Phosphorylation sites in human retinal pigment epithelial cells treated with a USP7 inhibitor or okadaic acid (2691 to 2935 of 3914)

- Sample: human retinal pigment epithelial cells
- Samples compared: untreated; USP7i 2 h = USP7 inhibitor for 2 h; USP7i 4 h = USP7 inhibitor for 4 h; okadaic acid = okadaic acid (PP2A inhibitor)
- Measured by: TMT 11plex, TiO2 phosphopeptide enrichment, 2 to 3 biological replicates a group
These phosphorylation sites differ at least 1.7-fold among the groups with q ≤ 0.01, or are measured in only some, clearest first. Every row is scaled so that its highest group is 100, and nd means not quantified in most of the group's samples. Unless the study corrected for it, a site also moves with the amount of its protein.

| gene | site | accession | protein | untreated | USP7i 2 h | USP7i 4 h | okadaic acid |
| --- | --- | --- | --- | --- | --- | --- | --- |
| PCM1 | S119 | Q15154 | Pericentriolar material 1 protein | 59 | 51 | 60 | 100 |
| TBC1D10B | T148 | Q4KMP7 | TBC1 domain family member 10B | 47 | 67 | 67 | 100 |
| MTMR6 | S561 | Q9Y217 | Phosphatidylinositol-3,5-bisphosphate 3-phosphatase MTMR6 | 55 | 66 | 71 | 100 |
| DPYSL2 | S540 | Q16555 | Dihydropyrimidinase-related protein 2 | 58 | 55 | 57 | 100 |
| COIL | T303 | P38432 | Coilin | 100 | 62 | 57 | 50 |
| JPT2 | S30 | Q9H910 | Jupiter microtubule associated homolog 2 | 100 | 96 | 78 | 50 |
| ACSL4 | S674 | O60488 | Long-chain-fatty-acid--CoA ligase 4 | 62 | 68 | 100 | 49 |
| ARFGAP2 | S368 | Q8N6H7 | ADP-ribosylation factor GTPase-activating protein 2 | 74 | 49 | 69 | 100 |
| SUPT5H | S666 | O00267 | Transcription elongation factor SPT5 | 61 | 46 | 56 | 100 |
| PRKRA | T20 | O75569 | Interferon-inducible double-stranded RNA-dependent protein kinase activator A | 48 | 54 | 76 | 100 |
| PHLDB2 | S513 | Q86SQ0 | Pleckstrin homology-like domain family B member 2 | 100 | 74 | 66 | 44 |
| WDR74 | S361 | Q6RFH5 | WD repeat-containing protein 74 | 40 | 100 | 86 | 82 |
| PGRMC1 | S181 | O00264 | Membrane-associated progesterone receptor component 1 | 100 | 64 | 50 | 63 |
| MACF1 | S1367 | Q9UPN3 | Microtubule-actin cross-linking factor 1, isoforms 1/2/3/4/5 | 100 | 70 | 93 | 51 |
| WASHC2A/WASHC2C | S1144 | Q641Q2 | WASH complex subunit 2A | 54 | 58 | 65 | 100 |
| LMO7 | S1400 | Q8WWI1 | LIM domain only protein 7 | 52 | 68 | 86 | 100 |
| LYAR | S276 | Q9NX58 | Cell growth-regulating nucleolar protein | 55 | 91 | 100 | 78 |
| MICALL1 | S295 | Q8N3F8 | MICAL-like protein 1 | 100 | 58 | 69 | 51 |
| HNRNPH1 | S63 | P31943 | Heterogeneous nuclear ribonucleoprotein H | 58 | 66 | 100 | 49 |
| MAP4K4 | S900 | O95819 | Mitogen-activated protein kinase kinase kinase kinase 4 | 51 | 82 | 91 | 100 |
| MKI67 | T1764 | P46013 | Proliferation marker protein Ki-67 | 38 | 59 | 100 | 76 |
| SARS1 | S491 | P49591 | Serine--tRNA ligase, cytoplasmic | 40 | 91 | 100 | 83 |
| CTTN | S150 | Q14247 | Src substrate cortactin | 41 | 53 | 68 | 100 |
| POLR3C | S33 | Q9BUI4 | DNA-directed RNA polymerase III subunit RPC3 | 100 | 55 | 52 | 83 |
| CCDC82 | S219 | Q8N4S0 | Coiled-coil domain-containing protein 82 | 52 | 57 | 66 | 100 |
| THOC5 | T328 | Q13769 | THO complex subunit 5 | 49 | 63 | 70 | 100 |
| KLC2 | S545 | Q9H0B6 | Kinesin light chain 2 | 100 | 89 | 81 | 51 |
| ARFIP1 | S368 | P53367 | Arfaptin-1 | 44 | 48 | 57 | 100 |
| TOP2A | S1247 | P11388 | DNA topoisomerase 2-alpha | 69 | 79 | 100 | 48 |
| MAPK3 | Y204 | P27361 | Mitogen-activated protein kinase 3 | 40 | 69 | 51 | 100 |
| AHNAK2 | S842 | Q8IVF2 | Protein AHNAK2 | 42 | 60 | 100 | 52 |
| MACROH2A1 | S138 | O75367 | Core histone macro-H2A.1 | 100 | 75 | 72 | 51 |
| BMP2K | S14 | Q9NSY1 | BMP-2-inducible protein kinase | 59 | 34 | 37 | 100 |
| HNRNPM | S397 | P52272 | Heterogeneous nuclear ribonucleoprotein M | 42 | 65 | 100 | 68 |
| TLN1 | S446 | Q9Y490 | Talin-1 | 47 | 42 | 48 | 100 |
| UBE2O | T404 | Q9C0C9 | (E3-independent) E2 ubiquitin-conjugating enzyme | 100 | 69 | 76 | 49 |
| AKT1S1 | T246 | Q96B36 | Proline-rich AKT1 substrate 1 | 39 | 32 | 61 | 100 |
| MAP1B | S1258 | P46821 | Microtubule-associated protein 1B | 72 | 100 | 100 | 54 |
| TRIP12 | S127 | Q14669 | E3 ubiquitin-protein ligase TRIP12 | 100 | 59 | 56 | 65 |
| RNF10 | S128 | Q8N5U6 | E3 ubiquitin-protein ligase RNF10 | 43 | 50 | 58 | 100 |
| DNMBP | S1510 | Q6XZF7 | Dynamin-binding protein | 46 | 65 | 95 | 100 |
| CEP170 | S466 | Q5SW79 | Centrosomal protein of 170 kDa | 58 | 63 | 72 | 100 |
| SRSF6 | S92 | Q13247 | Serine/arginine-rich splicing factor 6 | 45 | 66 | 100 | 91 |
| TRPS1 | S1066 | Q9UHF7 | Zinc finger transcription factor Trps1 | 100 | 71 | 64 | 55 |
| H1-5 | T138 | P16401 | Histone H1.5 | 100 | 69 | 72 | 48 |
| SEC61B | S17 | P60468 | Protein transport protein Sec61 subunit beta | 100 | 67 | 50 | 79 |
| BTF3/BTF3L4 | T82 | P20290 | Transcription factor BTF3 | 49 | 69 | 89 | 100 |
| NCOA5 | S151 | Q9HCD5 | Nuclear receptor coactivator 5 | 90 | 51 | 52 | 100 |
| TMPO | S156 | P42166 | Lamina-associated polypeptide 2, isoform alpha | 37 | 48 | 62 | 100 |
| CCDC86 | S217 | Q9H6F5 | Coiled-coil domain-containing protein 86 | 43 | 87 | 74 | 100 |
| ZC3H13 | S875 | Q5T200 | Zinc finger CCCH domain-containing protein 13 | 100 | 56 | 53 | 76 |
| TJP1 | S912 | Q07157 | Tight junction protein 1 | 63 | 54 | 66 | 100 |
| SRRM2 | S1621 | Q9UQ35 | Serine/arginine repetitive matrix protein 2 | 100 | 68 | 53 | 67 |
| GBF1 | S1305 | Q92538 | Golgi-specific brefeldin A-resistance guanine nucleotide exchange factor 1 | 54 | 49 | 52 | 100 |
| SCAF8 | S779 | Q9UPN6 | SR-related and CTD-associated factor 8 | 47 | 62 | 54 | 100 |
| CD2AP | S458 | Q9Y5K6 | CD2-associated protein | 48 | 84 | 100 | 48 |
| RIN1 | S337 | Q13671 | Ras and Rab interactor 1 | 100 | 60 | 49 | 71 |
| PRKD1 | S239 | Q15139 | Serine/threonine-protein kinase D1 | 40 | 71 | 76 | 100 |
| HMGA2 | S101 and/or S102 | P52926 | High mobility group protein HMGI-C | 100 | 76 | 68 | 53 |
| TAGLN | S181 | Q01995 | Transgelin | 43 | 55 | 72 | 100 |
| CEP97 | S545 | Q8IW35 | Centrosomal protein of 97 kDa | 49 | 76 | 100 | 86 |
| FNBP4 | S116 | Q8N3X1 | Formin-binding protein 4 | 100 | 53 | 45 | 74 |
| ITPRID2 | S641 | P28290 | Protein ITPRID2 | 100 | 53 | 45 | 50 |
| BCLAF1 | S397 | Q9NYF8 | Bcl-2-associated transcription factor 1 | 100 | 79 | 76 | 57 |
| SRRM2 | S1693 | Q9UQ35 | Serine/arginine repetitive matrix protein 2 | 100 | 65 | 62 | 54 |
| HSPB1 | S199 | P04792 | Heat shock protein beta-1 | 53 | 73 | 100 | 63 |
| EP400 | T1624 | Q96L91 | E1A-binding protein p400 | 43 | 55 | 59 | 100 |
| MKI67 | T1923 | P46013 | Proliferation marker protein Ki-67 | 47 | 49 | 60 | 100 |
| SRRM2 | S1069 | Q9UQ35 | Serine/arginine repetitive matrix protein 2 | 100 | 86 | 94 | 53 |
| PRRC2C | T2682 | Q9Y520 | Protein PRRC2C | 53 | 78 | 92 | 100 |
| CAMK4 | S360 | Q16566 | Calcium/calmodulin-dependent protein kinase type IV | 93 | 100 | 85 | 54 |
| ZC3H18 | S532 | Q86VM9 | Zinc finger CCCH domain-containing protein 18 | 100 | 44 | 45 | 53 |
| TUBB/TUBB4B/TUBB2B/… | S322 | P07437 | Tubulin beta chain | 46 | 96 | 100 | 64 |
| MARCKS | T150 | P29966 | Myristoylated alanine-rich C-kinase substrate | 51 | 76 | 100 | 69 |
| PIKFYVE | T309 | Q9Y2I7 | 1-phosphatidylinositol 3-phosphate 5-kinase | 45 | 50 | 62 | 100 |
| NAA30 | S134 | Q147X3 | N-alpha-acetyltransferase 30 | 48 | 37 | 56 | 100 |
| MCM3 | S728 | P25205 | DNA replication licensing factor MCM3 | 62 | 100 | 97 | 48 |
| SH3BP5L | S30 | Q7L8J4 | SH3 domain-binding protein 5-like | 100 | 97 | 64 | 54 |
| ESF1 | S663 | Q9H501 | ESF1 homolog | 100 | 73 | 73 | 54 |
| NKTR | S379 | P30414 | NK-tumor recognition protein | 100 | 65 | 53 | 85 |
| PTPN1 | S118 | P18031 | Tyrosine-protein phosphatase non-receptor type 1 | 66 | 52 | 47 | 100 |
| MSH6 | S935 | P52701 | DNA mismatch repair protein Msh6 | 36 | 58 | 100 | 95 |
| PRRC2A | S759 | P48634 | Protein PRRC2A | 68 | 57 | 62 | 100 |
| RPLP1 | S101 | P05386 | Large ribosomal subunit protein P1 | 100 | 70 | 46 | 62 |
| MAP1B | S561 | P46821 | Microtubule-associated protein 1B | 45 | 100 | 95 | 51 |
| SRRM2 | S1582 | Q9UQ35 | Serine/arginine repetitive matrix protein 2 | 100 | 63 | 59 | 52 |
| UFD1 | S299 | Q92890 | Ubiquitin recognition factor in ER-associated degradation protein 1 | 46 | 59 | 84 | 100 |
| CCDC77 | S210 | Q9BR77 | Coiled-coil domain-containing protein 77 | 59 | 50 | 61 | 100 |
| UBAP2L | S116 | Q14157 | Ubiquitin-associated protein 2-like | 51 | 77 | 86 | 100 |
| PML | S504 | P29590 | Protein PML | 100 | 85 | 74 | 53 |
| PKP2 | S154 | Q99959 | Plakophilin-2 | 63 | 100 | 99 | 53 |
| TBC1D4 | S304 | O60343 | TBC1 domain family member 4 | 62 | 51 | 48 | 100 |
| CLASP2 | S536 and/or T540 and/or S541 | O75122 | CLIP-associating protein 2 | 53 | 80 | 82 | 100 |
| MYCBP2 | S2985 | O75592 | E3 ubiquitin-protein ligase MYCBP2 | 55 | 57 | 80 | 100 |
| JPT1 | T54 | Q9UK76 | Jupiter microtubule associated homolog 1 | 55 | 73 | 47 | 100 |
| ERF | S21 | P50548 | ETS domain-containing transcription factor ERF | 80 | 100 | 93 | 50 |
| MTRR | S189 | Q9UBK8 | Methionine synthase reductase | 57 | 43 | 66 | 100 |
| DPYSL2 | T514 | Q16555 | Dihydropyrimidinase-related protein 2 | 52 | 82 | 98 | 100 |
| TNS3 | S660 | Q68CZ2 | Tensin-3 | 55 | 78 | 100 | 77 |
| MBOAT2 | T474 | Q6ZWT7 | Membrane-bound glycerophospholipid O-acyltransferase 2 | 83 | 97 | 100 | 56 |
| TOX2 | S312 | Q96NM4 | TOX high mobility group box family member 2 | 100 | 49 | 46 | 92 |
| CTR9 | S1087 | Q6PD62 | RNA polymerase-associated protein CTR9 homolog | 100 | 67 | 41 | 52 |
| PLEC | S1435 | Q15149 | Plectin | 53 | 61 | 100 | 53 |
| RFC1 | S312 | P35251 | Replication factor C subunit 1 | 100 | 69 | 72 | 53 |
| ATG16L1 | S278 | Q676U5 | Autophagy-related protein 16-1 | 37 | 42 | 48 | 100 |
| EIF4B | S424 | P23588 | Eukaryotic translation initiation factor 4B | 75 | 60 | 57 | 100 |
| NUP153 | S334 | P49790 | Nuclear pore complex protein Nup153 | 53 | 89 | 100 | 76 |
| CENPF | T3060 | P49454 | Centromere protein F | 51 | 87 | 100 | 63 |
| PML | S518 | P29590 | Protein PML | 100 | 55 | 58 | 65 |
| RANBP2 | T1396 | P49792 | E3 SUMO-protein ligase RanBP2 | 49 | 79 | 100 | 70 |
| TNKS1BP1 | S221 | Q9C0C2 | 182 kDa tankyrase-1-binding protein | 52 | 55 | 61 | 100 |
| RPL13 | S77 | P26373 | Large ribosomal subunit protein eL13 | 51 | 73 | 100 | 66 |
| RPLP2 | S102 | P05387 | Large ribosomal subunit protein P2 | 100 | 70 | 46 | 63 |
| SLAIN2 | S391 | Q9P270 | SLAIN motif-containing protein 2 | 53 | 59 | 66 | 100 |
| DDX3X | S102 | O00571 | ATP-dependent RNA helicase DDX3X | 43 | 47 | 74 | 100 |
| ATAD2 | S342 | Q6PL18 | ATPase family AAA domain-containing protein 2 | 100 | 50 | 63 | 91 |
| SRRM2 | S973 | Q9UQ35 | Serine/arginine repetitive matrix protein 2 | 100 | 65 | 56 | 54 |
| NEDD1 | S493 | Q8NHV4 | Protein NEDD1 | 48 | 87 | 93 | 100 |
| KIF2C | S187 | Q99661 | Kinesin-like protein KIF2C | 44 | 66 | 81 | 100 |
| AKAP12 | T1760 | Q02952 | A-kinase anchor protein 12 | 53 | 91 | 100 | 72 |
| MKI67 | S374 | P46013 | Proliferation marker protein Ki-67 | 46 | 91 | 100 | 93 |
| TNKS1BP1 | S920 | Q9C0C2 | 182 kDa tankyrase-1-binding protein | 52 | 60 | 59 | 100 |
| PCNT | S2477 | O95613 | Pericentrin | 69 | 53 | 46 | 100 |
| STIM2 | S609 | Q9P246 | Stromal interaction molecule 2 | 55 | 56 | 54 | 100 |
| MLF2 | S238 | Q15773 | Myeloid leukemia factor 2 | 56 | 90 | 100 | 71 |
| CDH6 | S790 | P55285 | Cadherin-6 | 87 | 89 | 100 | 57 |
| NUP93 | T51 | Q8N1F7 | Nuclear pore complex protein Nup93 | 53 | 54 | 51 | 100 |
| ZNF687 | T377 | Q8N1G0 | Zinc finger protein 687 | 54 | 85 | 100 | 81 |
| ERC1 | S21 | Q8IUD2 | ELKS/Rab6-interacting/CAST family member 1 | 60 | 48 | 64 | 100 |
| BOD1L1 | S538 | Q8NFC6 | Biorientation of chromosomes in cell division protein 1-like 1 | 56 | 67 | 60 | 100 |
| OGFR | S349 | Q9NZT2 | Opioid growth factor receptor | 55 | 52 | 53 | 100 |
| SRFBP1 | S367 | Q8NEF9 | Serum response factor-binding protein 1 | 43 | 83 | 100 | 70 |
| PKN2 | T121 | Q16513 | Serine/threonine-protein kinase N2 | 50 | 52 | 55 | 100 |
| TMPO | S424 | P42166 | Lamina-associated polypeptide 2, isoform alpha | 75 | 75 | 100 | 50 |
| PDIA6 | S148 | Q15084 | Protein disulfide-isomerase A6 | 39 | 84 | 100 | 90 |
| PLEC | S4613 | Q15149 | Plectin | 100 | 79 | 61 | 41 |
| PALLD | S984 | Q8WX93 | Palladin | 52 | 73 | 100 | 65 |
| MLLT1 | S475 | Q03111 | Protein ENL | 100 | 57 | 49 | 89 |
| DCP1B | S275 | Q8IZD4 | mRNA-decapping enzyme 1B | 90 | 94 | 100 | 56 |
| LIMA1 | S686 | Q9UHB6 | LIM domain and actin-binding protein 1 | 100 | 78 | 78 | 53 |
| ARHGEF2 | S645 | Q92974 | Rho guanine nucleotide exchange factor 2 | 58 | 100 | 96 | 96 |
| AHNAK2 | S798 | Q8IVF2 | Protein AHNAK2 | 39 | 30 | 51 | 100 |
| SCYL2 | S622 | Q6P3W7 | SCY1-like protein 2 | 47 | 66 | 62 | 100 |
| SMTN | S323 | P53814 | Smoothelin | 56 | 54 | 55 | 100 |
| JUN | S243 | P05412 | Transcription factor Jun | 61 | 63 | 53 | 100 |
| HNRNPD | S190 | Q14103 | Heterogeneous nuclear ribonucleoprotein D0 | 47 | 67 | 100 | 52 |
| CTR9 | S1085 | Q6PD62 | RNA polymerase-associated protein CTR9 homolog | 100 | 66 | 56 | 57 |
| RNASEH2A | S298 | O75792 | Ribonuclease H2 subunit A | 50 | 48 | 70 | 100 |
| RAB11FIP5 | S547 | Q9BXF6 | Rab11 family-interacting protein 5 | 50 | 82 | 77 | 100 |
| RAPH1 | S996 | Q70E73 | Ras-associated and pleckstrin homology domains-containing protein 1 | 47 | 100 | 87 | 59 |
| VCPIP1 | T770 | Q96JH7 | Deubiquitinating protein VCPIP1 | 100 | 53 | 62 | 50 |
| NAV3/NAV2 | S1615 | Q8IVL0 | Neuron navigator 3 | 63 | 46 | 55 | 100 |
| UHRF1 | S91 | Q96T88 | E3 ubiquitin-protein ligase UHRF1 | 100 | 56 | 57 | 87 |
| INPP5F | S123 | Q9Y2H2 | Phosphatidylinositide phosphatase SAC2 | 51 | 82 | 100 | 93 |
| SLF2 | S317 | Q8IX21 | SMC5-SMC6 complex localization factor protein 2 | 97 | 100 | 94 | 48 |
| OGFR | S403 | Q9NZT2 | Opioid growth factor receptor | 45 | 72 | 86 | 100 |
| ARPP19 | S104 | P56211 | cAMP-regulated phosphoprotein 19 | 54 | 49 | 39 | 100 |
| KCTD12 | T196 | Q96CX2 | BTB/POZ domain-containing protein KCTD12 | 55 | 73 | 78 | 100 |
| AKAP12 | S648 and/or S651 | Q02952 | A-kinase anchor protein 12 | 57 | 52 | 58 | 100 |
| RBM15B | S609 | Q8NDT2 | Putative RNA-binding protein 15B | 100 | 59 | 54 | 87 |
| SYNRG | S756 | Q9UMZ2 | Synergin gamma | 98 | 100 | 93 | 53 |
| AHNAK | S220 | Q09666 | Neuroblast differentiation-associated protein AHNAK | 49 | 62 | 100 | 49 |
| ADNP | S709 | Q9H2P0 | Activity-dependent neuroprotector homeobox protein | 49 | 61 | 81 | 100 |
| SRRM1 | T416 | Q8IYB3 | Serine/arginine repetitive matrix protein 1 | 49 | 72 | 76 | 100 |
| AHCTF1 | S1222 | Q8WYP5 | Protein ELYS | 100 | 67 | 54 | 66 |
| TOR1AIP1 | S79 | Q5JTV8 | Torsin-1A-interacting protein 1 | 100 | 63 | 53 | 66 |
| JUN/JUND | S73 | P05412 | Transcription factor Jun | 47 | 95 | 100 | 95 |
| CCDC9 | T83 | Q9Y3X0 | Coiled-coil domain-containing protein 9 | 66 | 64 | 51 | 100 |
| DST | S2553 | Q03001 | Dystonin | 100 | 51 | 66 | 62 |
| MAP3K4 | S499 | Q9Y6R4 | Mitogen-activated protein kinase kinase kinase 4 | 100 | 79 | 66 | 47 |
| AKAP12 | S286 | Q02952 | A-kinase anchor protein 12 | 56 | 100 | 97 | 86 |
| GPS1 | T479 | Q13098 | COP9 signalosome complex subunit 1 | 64 | 52 | 55 | 100 |
| CHAF1A | T770 | Q13111 | Chromatin assembly factor 1 subunit A | 100 | 49 | 59 | 62 |
| PHF3 | S283 | Q92576 | PHD finger protein 3 | 100 | 46 | 50 | 79 |
| PARP4 | S1335 | Q9UKK3 | Protein mono-ADP-ribosyltransferase PARP4 | 55 | 65 | 62 | 100 |
| DHX36 | S18 | Q9H2U1 | ATP-dependent DNA/RNA helicase DHX36 | 44 | 51 | 53 | 100 |
| PPP1R10 | S545 | Q96QC0 | Serine/threonine-protein phosphatase 1 regulatory subunit 10 | 100 | 55 | 53 | 80 |
| BUB1B | S509 | O60566 | Mitotic checkpoint serine/threonine-protein kinase BUB1 beta | 60 | 48 | 48 | 100 |
| TJP2 | S163 | Q9UDY2 | Tight junction protein 2 | 54 | 86 | 99 | 100 |
| BAZ1B | S1342 | Q9UIG0 | Tyrosine-protein kinase BAZ1B | 51 | 100 | 91 | 63 |
| TCEAL3/TCEAL6/TCEAL5 | S121 | Q969E4 | Transcription elongation factor A protein-like 3 | 49 | 100 | 82 | 62 |
| FHOD1 | S367 | Q9Y613 | FH1/FH2 domain-containing protein 1 | 95 | 68 | 53 | 100 |
| ADD3 | S42 | Q9UEY8 | Gamma-adducin | 54 | 65 | 69 | 100 |
| ACLY | S481 | P53396 | ATP-citrate synthase | 53 | 72 | 82 | 100 |
| SRRM1 | S752 | Q8IYB3 | Serine/arginine repetitive matrix protein 1 | 100 | 83 | 76 | 57 |
| RAB11FIP5 | S296 | Q9BXF6 | Rab11 family-interacting protein 5 | 52 | 64 | 86 | 100 |
| COTL1 | T141 | Q14019 | Coactosin-like protein | 52 | 74 | 79 | 100 |
| HNRNPM | S432 | P52272 | Heterogeneous nuclear ribonucleoprotein M | 53 | 40 | 48 | 100 |
| EIF4B | T500 | P23588 | Eukaryotic translation initiation factor 4B | 54 | 82 | 83 | 100 |
| SNX1 | S188 | Q13596 | Sorting nexin-1 | 41 | 97 | 87 | 100 |
| KMT2A | S1056 | Q03164 | Histone-lysine N-methyltransferase 2A | 100 | 57 | 71 | 99 |
| CIT | S440 | O14578 | Citron Rho-interacting kinase | 60 | 50 | 62 | 100 |
| AKTIP | S16 | Q9H8T0 | AKT-interacting protein | 55 | 67 | 57 | 100 |
| WDR48 | S335 | Q8TAF3 | WD repeat-containing protein 48 | 100 | 56 | 52 | 70 |
| TP53BP1 | S1426 | Q12888 | TP53-binding protein 1 | 57 | 87 | 100 | 57 |
| SRPK1 | S51 | Q96SB4 | SRSF protein kinase 1 | 100 | 61 | 55 | 54 |
| ANKRD26 | S631 | Q9UPS8 | Ankyrin repeat domain-containing protein 26 | 100 | 70 | 79 | 57 |
| KATNB1 | S362 and/or S363 | Q9BVA0 | Katanin p80 WD40 repeat-containing subunit B1 | 100 | 79 | 77 | 50 |
| LARP4 | S597 | Q71RC2 | La-related protein 4 | 100 | 54 | 60 | 73 |
| MAP4 | S696 | P27816 | Microtubule-associated protein 4 | 75 | 90 | 100 | 53 |
| TPD52 | S159 | P55327 | Tumor protein D52 | 52 | 46 | 57 | 100 |
| RPS6KA3 | S415 | P51812 | Ribosomal protein S6 kinase alpha-3 | 45 | 100 | 74 | 63 |
| ANLN | S281 | Q9NQW6 | Anillin | 52 | 54 | 64 | 100 |
| TLN1 | S405 | Q9Y490 | Talin-1 | 57 | 84 | 100 | 50 |
| CWC15 | T47 | Q9P013 | Spliceosome-associated protein CWC15 homolog | 50 | 59 | 97 | 100 |
| HDAC2 | S422 | Q92769 | Histone deacetylase 2 | 100 | 52 | 40 | 51 |
| SRRM2 | S1462 | Q9UQ35 | Serine/arginine repetitive matrix protein 2 | 100 | 69 | 63 | 53 |
| PLEKHA3 | S289 | Q9HB20 | Pleckstrin homology domain-containing family A member 3 | 56 | 50 | 46 | 100 |
| ATP13A3 | S176 | Q9H7F0 | Polyamine-transporting ATPase 13A3 | 41 | 55 | 79 | 100 |
| TMEM11 | S17 | P17152 | Transmembrane protein 11, mitochondrial | 100 | 47 | 41 | 69 |
| TP53BP1 | S1678 | Q12888 | TP53-binding protein 1 | 100 | 53 | 57 | 84 |
| HNRNPLL | S35 | Q8WVV9 | Heterogeneous nuclear ribonucleoprotein L-like | 52 | 74 | 100 | 70 |
| GOLGB1 | S1137 | Q14789 | Golgin subfamily B member 1 | 54 | 53 | 46 | 100 |
| SETX | S947 | Q7Z333 | Probable helicase senataxin | 100 | 66 | 55 | 75 |
| PLEKHA5 | S930 | Q9HAU0 | Pleckstrin homology domain-containing family A member 5 | 46 | 67 | 100 | 91 |
| AHCTF1 | S1541 | Q8WYP5 | Protein ELYS | 77 | 54 | 51 | 100 |
| MICAL3 | S1704 | Q7RTP6 | [F-actin]-monooxygenase MICAL3 | 88 | 99 | 100 | 54 |
| UBXN7 | S288 | O94888 | UBX domain-containing protein 7 | 54 | 67 | 65 | 100 |
| TFE3 | S556 | P19532 | Transcription factor E3 | 100 | 70 | 71 | 45 |
| SIPA1L3 | T1542 | O60292 | Signal-induced proliferation-associated 1-like protein 3 | 53 | 59 | 62 | 100 |
| CEP170/PLIN5 | S1160 | Q5SW79 | Centrosomal protein of 170 kDa | 47 | 81 | 91 | 100 |
| SH3RF1 | S801 | Q7Z6J0 | E3 ubiquitin-protein ligase SH3RF1 | 57 | 51 | 58 | 100 |
| SRSF11 | S464 | Q05519 | Serine/arginine-rich splicing factor 11 | 63 | 51 | 52 | 100 |
| LUZP1 | S573 | Q86V48 | Leucine zipper protein 1 | 51 | 74 | 100 | 73 |
| GATAD2B | T5 | Q8WXI9 | Transcriptional repressor p66-beta | 100 | 41 | 49 | 76 |
| EPS15 | S796 | P42566 | Epidermal growth factor receptor substrate 15 | 49 | 100 | 80 | 50 |
| PAK4 | S104 | O96013 | Serine/threonine-protein kinase PAK 4 | 69 | 83 | 100 | 55 |
| KIFAP3 | S102 | Q92845 | Kinesin-associated protein 3 | 48 | 100 | 99 | 57 |
| PPP1R10 | S398 | Q96QC0 | Serine/threonine-protein phosphatase 1 regulatory subunit 10 | 44 | 100 | 90 | 79 |
| AKAP12 | S283 | Q02952 | A-kinase anchor protein 12 | 54 | 93 | 100 | 73 |
| MKI67 | S859 | P46013 | Proliferation marker protein Ki-67 | 50 | 92 | 100 | 71 |
| TRRAP | S2054 | Q9Y4A5 | Transformation/transcription domain-associated protein | 57 | 84 | 89 | 100 |
| KLC2 | S428 | Q9H0B6 | Kinesin light chain 2 | 53 | 91 | 86 | 100 |
| TFE3 | S548 | P19532 | Transcription factor E3 | 100 | 63 | 50 | 54 |
| STK4 | T387 | Q13043 | Serine/threonine-protein kinase 4 | 45 | 52 | 56 | 100 |
| ASAP1 | S10 | Q9ULH1 | Arf-GAP with SH3 domain, ANK repeat and PH domain-containing protein 1 | 45 | 62 | 76 | 100 |
| HMGA1 | S36 | P17096 | High mobility group protein HMG-I/HMG-Y | 68 | 100 | 99 | 57 |
| CLIP1 | S143 | P30622 | CAP-Gly domain-containing linker protein 1 | 52 | 47 | 68 | 100 |
| RAI14 | S296 | Q9P0K7 | Ankycorbin | 45 | 86 | 72 | 100 |
| DDX3X | S612 | O00571 | ATP-dependent RNA helicase DDX3X | 64 | 52 | 58 | 100 |
| CRYBG3 | S340 | Q68DQ2 | Very large A-kinase anchor protein | 54 | 55 | 62 | 100 |
| ANKRD54 | S58 | Q6NXT1 | Ankyrin repeat domain-containing protein 54 | 63 | 53 | 55 | 100 |
| YTHDC1 | S119 | Q96MU7 | YTH domain-containing protein 1 | 100 | 55 | 50 | 66 |
| YTHDC1 | S122 | Q96MU7 | YTH domain-containing protein 1 | 56 | 49 | 53 | 100 |
| LIG1 | S76 | P18858 | DNA ligase 1 | 100 | 63 | 59 | 55 |